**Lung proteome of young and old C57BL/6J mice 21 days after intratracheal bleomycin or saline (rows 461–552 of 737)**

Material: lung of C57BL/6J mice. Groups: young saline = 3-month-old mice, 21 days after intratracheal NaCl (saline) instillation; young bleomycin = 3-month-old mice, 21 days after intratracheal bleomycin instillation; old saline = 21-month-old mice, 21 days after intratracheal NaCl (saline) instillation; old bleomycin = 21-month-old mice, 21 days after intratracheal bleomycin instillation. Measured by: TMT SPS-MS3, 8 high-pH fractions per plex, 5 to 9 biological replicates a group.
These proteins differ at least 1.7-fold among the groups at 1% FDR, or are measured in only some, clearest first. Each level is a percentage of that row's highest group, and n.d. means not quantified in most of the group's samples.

Serpina6 (Corticosteroid-binding globulin) [Q06770]: young saline = 40, young bleomycin = 65, old saline = 51, old bleomycin = 100; Emilin1 (EMILIN-1) [Q99K41]: young saline = 52, young bleomycin = 87, old saline = 54, old bleomycin = 100; Prps2 (Ribose-phosphate pyrophosphokinase 2) [Q9CS42]: young saline = 100, young bleomycin = 56, old saline = 91, old bleomycin = 60; Rps8 (Small ribosomal subunit protein eS8) [P62242]: young saline = 43, young bleomycin = 100, old saline = 47, old bleomycin = 71; Serpina3n (serine (or cysteine) peptidase inhibitor, clade A, member 3N) [ENSMUSP00000021506.5]: young saline = 43, young bleomycin = 100, old saline = 43, old bleomycin = 80; Cyrib (CYFIP-related Rac1 interactor B) [Q921M7]: young saline = 57, young bleomycin = 91, old saline = 75, old bleomycin = 100; Ppp1r18 (Phostensin) [Q8BQ30]: young saline = 54, young bleomycin = 100, old saline = 61, old bleomycin = 81; Ltf (Lactotransferrin) [P08071]: young saline = 86, young bleomycin = 39, old saline = 100, old bleomycin = 52.
Ehd2 (EH domain-containing protein 2) [Q8BH64]: young saline = 100, young bleomycin = 42, old saline = 57, old bleomycin = 46; Igfbp7 (Insulin-like growth factor-binding protein 7) [Q61581]: young saline = 67, young bleomycin = 100, old saline = 52, old bleomycin = 97; Banf1 (Barrier-to-autointegration factor) [O54962]: young saline = 37, young bleomycin = 57, old saline = 100, old bleomycin = 76; Hspa12a (Heat shock 70 kDa protein 12A) [Q8K0U4]: young saline = 100, young bleomycin = 56, old saline = 88, old bleomycin = 61; Sh3gl1 (Endophilin-A2) [Q62419]: young saline = 100, young bleomycin = 77, old saline = 40, old bleomycin = 81; Srsf6 (Serine/arginine-rich splicing factor 6) [Q3TWW8]: young saline = 71, young bleomycin = 100, old saline = 50, old bleomycin = 86; 5330417C22Rik (RIKEN cDNA 5330417C22 gene) [ENSMUSP00000102236.3]: young saline = 100, young bleomycin = 55, old saline = 100, old bleomycin = 68; Pcolce (Procollagen C-endopeptidase enhancer 1) [Q61398]: young saline = 71, young bleomycin = 100, old saline = 56, old bleomycin = 92.
Col1a1 (Collagen alpha-1(I) chain) [P11087]: young saline = 59, young bleomycin = 93, old saline = 44, old bleomycin = 100; Alb (Albumin) [P07724]: young saline = 43, young bleomycin = 87, old saline = 62, old bleomycin = 100; Sod1 (Superoxide dismutase [Cu-Zn]) [P08228]: young saline = 78, young bleomycin = 54, old saline = 100, old bleomycin = 49; Itgb3 (Integrin beta-3) [O54890]: young saline = 55, young bleomycin = 45, old saline = 100, old bleomycin = 67; Ly75 (Lymphocyte antigen 75) [Q60767]: young saline = 55, young bleomycin = 84, old saline = 71, old bleomycin = 100; Tmsb10 (Thymosin beta-10) [Q6ZWY8]: young saline = 46, young bleomycin = 100, old saline = 68, old bleomycin = 88; Mccc1 (Methylcrotonoyl-CoA carboxylase subunit alpha, mitochondrial) [Q99MR8]: young saline = 100, young bleomycin = 57, old saline = 69, old bleomycin = 48; Rpl4 (Large ribosomal subunit protein uL4) [Q9D8E6]: young saline = 36, young bleomycin = 100, old saline = 49, old bleomycin = 76.
Fen1 (flap structure specific endonuclease 1) [ENSMUSP00000119221.1]: young saline = 70, young bleomycin = 71, old saline = 48, old bleomycin = 100; Rpl24 (Large ribosomal subunit protein eL24) [Q8BP67]: young saline = 44, young bleomycin = 100, old saline = 54, old bleomycin = 82; Cd63 (CD63 antigen) [P41731]: young saline = 41, young bleomycin = 80, old saline = 70, old bleomycin = 100; Tra2b (Transformer-2 protein homolog beta) [P62996]: young saline = 66, young bleomycin = 100, old saline = 49, old bleomycin = 78; Cd74 (H-2 class II histocompatibility antigen gamma chain) [P04441]: young saline = 47, young bleomycin = 94, old saline = 73, old bleomycin = 100; Rarres2 (retinoic acid receptor responder (tazarotene induced) 2) [ENSMUSP00000145257.1]: young saline = 87, young bleomycin = 54, old saline = 100, old bleomycin = 58; Crp (C-reactive protein) [P14847]: young saline = 38, young bleomycin = 82, old saline = 54, old bleomycin = 100; Rab27b (Ras-related protein Rab-27B) [Q99P58]: young saline = 71, young bleomycin = 47, old saline = 100, old bleomycin = 60.
Dtna (dystrobrevin alpha) [ENSMUSP00000111498.2]: young saline = 100, young bleomycin = 56, old saline = 97, old bleomycin = 63; Echs1 (Enoyl-CoA hydratase, mitochondrial) [Q8BH95]: young saline = 100, young bleomycin = 60, old saline = 90, old bleomycin = 57; Ramp2 (Receptor activity-modifying protein 2) [Q9WUP0]: young saline = 100, young bleomycin = 62, old saline = 95, old bleomycin = 53; Fth1 (Ferritin heavy chain) [P09528]: young saline = 64, young bleomycin = 56, old saline = 100, old bleomycin = 63; Plscr4 (Phospholipid scramblase 4) [P58196]: young saline = 90, young bleomycin = 57, old saline = 100, old bleomycin = 58; Cyp51a1 (Lanosterol 14-alpha demethylase) [Q8K0C4]: young saline = 52, young bleomycin = 96, old saline = 72, old bleomycin = 100; Saa4 (Serum amyloid A-4 protein) [P31532]: young saline = 37, young bleomycin = 100, old saline = 62, old bleomycin = 69; Rnf213 (ring finger protein 213) [ENSMUSP00000091429.5]: young saline = 69, young bleomycin = 100, old saline = 52, old bleomycin = 99.
Adipoq (Adiponectin) [Q60994]: young saline = 84, young bleomycin = 53, old saline = 100, old bleomycin = 51; Mccc2 (Methylcrotonoyl-CoA carboxylase beta chain, mitochondrial) [Q3ULD5]: young saline = 100, young bleomycin = 39, old saline = 70, old bleomycin = 46; Slc6a14 (Sodium- and chloride-dependent neutral and basic amino acid transporter B(0+)) [Q9JMA9]: young saline = 77, young bleomycin = 50, old saline = 100, old bleomycin = 61; Unc93b1 (Protein unc-93 homolog B1) [Q8VCW4]: young saline = 56, young bleomycin = 98, old saline = 87, old bleomycin = 100; Dbt (Lipoamide acyltransferase component of branched-chain alpha-keto acid dehydrogenase complex, mitochondrial) [P53395]: young saline = 100, young bleomycin = 41, old saline = 93, old bleomycin = 71; Rpl19 (Large ribosomal subunit protein eL19) [P84099]: young saline = 45, young bleomycin = 100, old saline = 50, old bleomycin = 83; Lrrc8c (Volume-regulated anion channel subunit LRRC8C) [Q8R502]: young saline = 63, young bleomycin = 100, old saline = 54, old bleomycin = 97; Fgr (Tyrosine-protein kinase Fgr) [P14234]: young saline = 51, young bleomycin = 98, old saline = 63, old bleomycin = 100.
Acot13 (Acyl-coenzyme A thioesterase 13) [Q9CQR4]: young saline = 100, young bleomycin = 57, old saline = 93, old bleomycin = 59; Azgp1 (Zinc-alpha-2-glycoprotein) [Q64726]: young saline = 48, young bleomycin = 98, old saline = 65, old bleomycin = 100; Gpld1 (glycosylphosphatidylinositol specific phospholipase D1) [ENSMUSP00000021773.5]: young saline = 52, young bleomycin = 98, old saline = 57, old bleomycin = 100; Gsto1 (Glutathione S-transferase omega-1) [O09131]: young saline = 100, young bleomycin = 57, old saline = 93, old bleomycin = 69; Mfge8 (Lactadherin) [P21956]: young saline = 52, young bleomycin = 76, old saline = 93, old bleomycin = 100; Sorbs3 (Vinexin) [Q9R1Z8]: young saline = 100, young bleomycin = 55, old saline = 92, old bleomycin = 59; Rps2 (Small ribosomal subunit protein uS5) [P25444]: young saline = 53, young bleomycin = 100, old saline = 50, old bleomycin = 73; Mybbp1a (Myb-binding protein 1A) [Q7TPV4]: young saline = 69, young bleomycin = 100, old saline = 57, old bleomycin = 91.
Serpinf2 (Alpha-2-antiplasmin) [Q61247]: young saline = 42, young bleomycin = 81, old saline = 68, old bleomycin = 100; Rps16 (Small ribosomal subunit protein uS9) [P14131]: young saline = 53, young bleomycin = 100, old saline = 56, old bleomycin = 80; H1-2 (Histone H1.2) [P15864]: young saline = 28, young bleomycin = 100, old saline = 32, old bleomycin = 83; Rps14 (Small ribosomal subunit protein uS11) [P62264]: young saline = 78, young bleomycin = 100, old saline = 53, old bleomycin = 93; Clic5 (Chloride intracellular channel protein 5) [Q8BXK9]: young saline = 100, young bleomycin = 58, old saline = 98, old bleomycin = 54; Ythdf3 (YTH domain-containing family protein 3) [Q8BYK6]: young saline = 89, young bleomycin = 97, old saline = 56, old bleomycin = 100; Procr (Endothelial protein C receptor) [Q64695]: young saline = 51, young bleomycin = 76, old saline = 59, old bleomycin = 100; Rbbp6 (E3 ubiquitin-protein ligase RBBP6) [P97868]: young saline = 41, young bleomycin = 100, old saline = 53, old bleomycin = 94.
Tmem100 (Transmembrane protein 100) [Q9CQG9]: young saline = 94, young bleomycin = 57, old saline = 100, old bleomycin = 55; Ptges (Prostaglandin E synthase) [Q9JM51]: young saline = 70, young bleomycin = 85, old saline = 54, old bleomycin = 100; Plin4 (perilipin 4) [ENSMUSP00000002908.7]: young saline = 94, young bleomycin = 44, old saline = 100, old bleomycin = 40; Tnfaip8l2 (Tumor necrosis factor alpha-induced protein 8-like protein 2) [Q9D8Y7]: young saline = 66, young bleomycin = 88, old saline = 55, old bleomycin = 100; Hnrnpr (heterogeneous nuclear ribonucleoprotein R) [ENSMUSP00000101476.1]: young saline = 95, young bleomycin = 100, old saline = 55, old bleomycin = 95; Col1a2 (Collagen alpha-2(I) chain) [Q01149]: young saline = 68, young bleomycin = 99, old saline = 52, old bleomycin = 100; Acaa2 (3-ketoacyl-CoA thiolase, mitochondrial) [Q8BWT1]: young saline = 100, young bleomycin = 53, old saline = 73, old bleomycin = 55; Pcdh1 (protocadherin 1) [ENSMUSP00000125576.1]: young saline = 100, young bleomycin = 70, old saline = 89, old bleomycin = 57.
Eef1g (Elongation factor 1-gamma) [Q9D8N0]: young saline = 87, young bleomycin = 100, old saline = 52, old bleomycin = 95; Tf (Serotransferrin) [Q921I1]: young saline = 43, young bleomycin = 87, old saline = 66, old bleomycin = 100; 4930523C07Rik (RIKEN cDNA 4930523C07 gene) [ENSMUSP00000137410.1]: young saline = 100, young bleomycin = 53, old saline = 80, old bleomycin = 55; Elane (Neutrophil elastase) [Q3UP87]: young saline = 43, young bleomycin = 34, old saline = 100, old bleomycin = 54; Eif3a (Eukaryotic translation initiation factor 3 subunit A) [P23116]: young saline = 100, young bleomycin = 94, old saline = 52, old bleomycin = 85; Tspan18 (Tetraspanin-18) [Q80WR1]: young saline = 100, young bleomycin = 53, old saline = 87, old bleomycin = 45; Wfdc2 (WAP four-disulfide core domain protein 2) [Q9DAU7]: young saline = 79, young bleomycin = 50, old saline = 100, old bleomycin = 61; Abca5 (Cholesterol transporter ABCA5) [Q8K448]: young saline = 91, young bleomycin = 55, old saline = 100, old bleomycin = 56.
Cpb2 (Carboxypeptidase B2) [Q9JHH6]: young saline = 50, young bleomycin = 95, old saline = 65, old bleomycin = 100; Nes (Nestin) [Q6P5H2]: young saline = 57, young bleomycin = 99, old saline = 60, old bleomycin = 100; Eva1b (Protein eva-1 homolog B) [Q8K2Y3]: young saline = 100, young bleomycin = 61, old saline = 84, old bleomycin = 50; Fkbp5 (FK506 binding protein 5) [ENSMUSP00000136245.1]: young saline = 80, young bleomycin = 92, old saline = 40, old bleomycin = 100; Hspb1 (Heat shock protein beta-1) [P14602]: young saline = 100, young bleomycin = 75, old saline = 81, old bleomycin = 57; Fxyd5 (FXYD domain-containing ion transport regulator 5) [ENSMUSP00000125173.1]: young saline = 54, young bleomycin = 99, old saline = 64, old bleomycin = 100; Srsf1 (serine/arginine-rich splicing factor 1) [ENSMUSP00000142012.1]: young saline = 49, young bleomycin = 100, old saline = 50, old bleomycin = 94; Pbxip1 (Pre-B-cell leukemia transcription factor-interacting protein 1) [Q3TVI8]: young saline = 63, young bleomycin = 100, old saline = 50, old bleomycin = 95.
Pip4k2a (Phosphatidylinositol 5-phosphate 4-kinase type-2 alpha) [O70172]: young saline = 78, young bleomycin = 100, old saline = 56, old bleomycin = 84; Tgfbi (Transforming growth factor-beta-induced protein ig-h3) [P82198]: young saline = 56, young bleomycin = 100, old saline = 61, old bleomycin = 95; Mybpc3 (myosin binding protein C, cardiac) [ENSMUSP00000127070.1]: young saline = 100, young bleomycin = 37, old saline = 33, old bleomycin = 31; Spn (Leukosialin) [P15702]: young saline = 57, young bleomycin = 55, old saline = 97, old bleomycin = 100.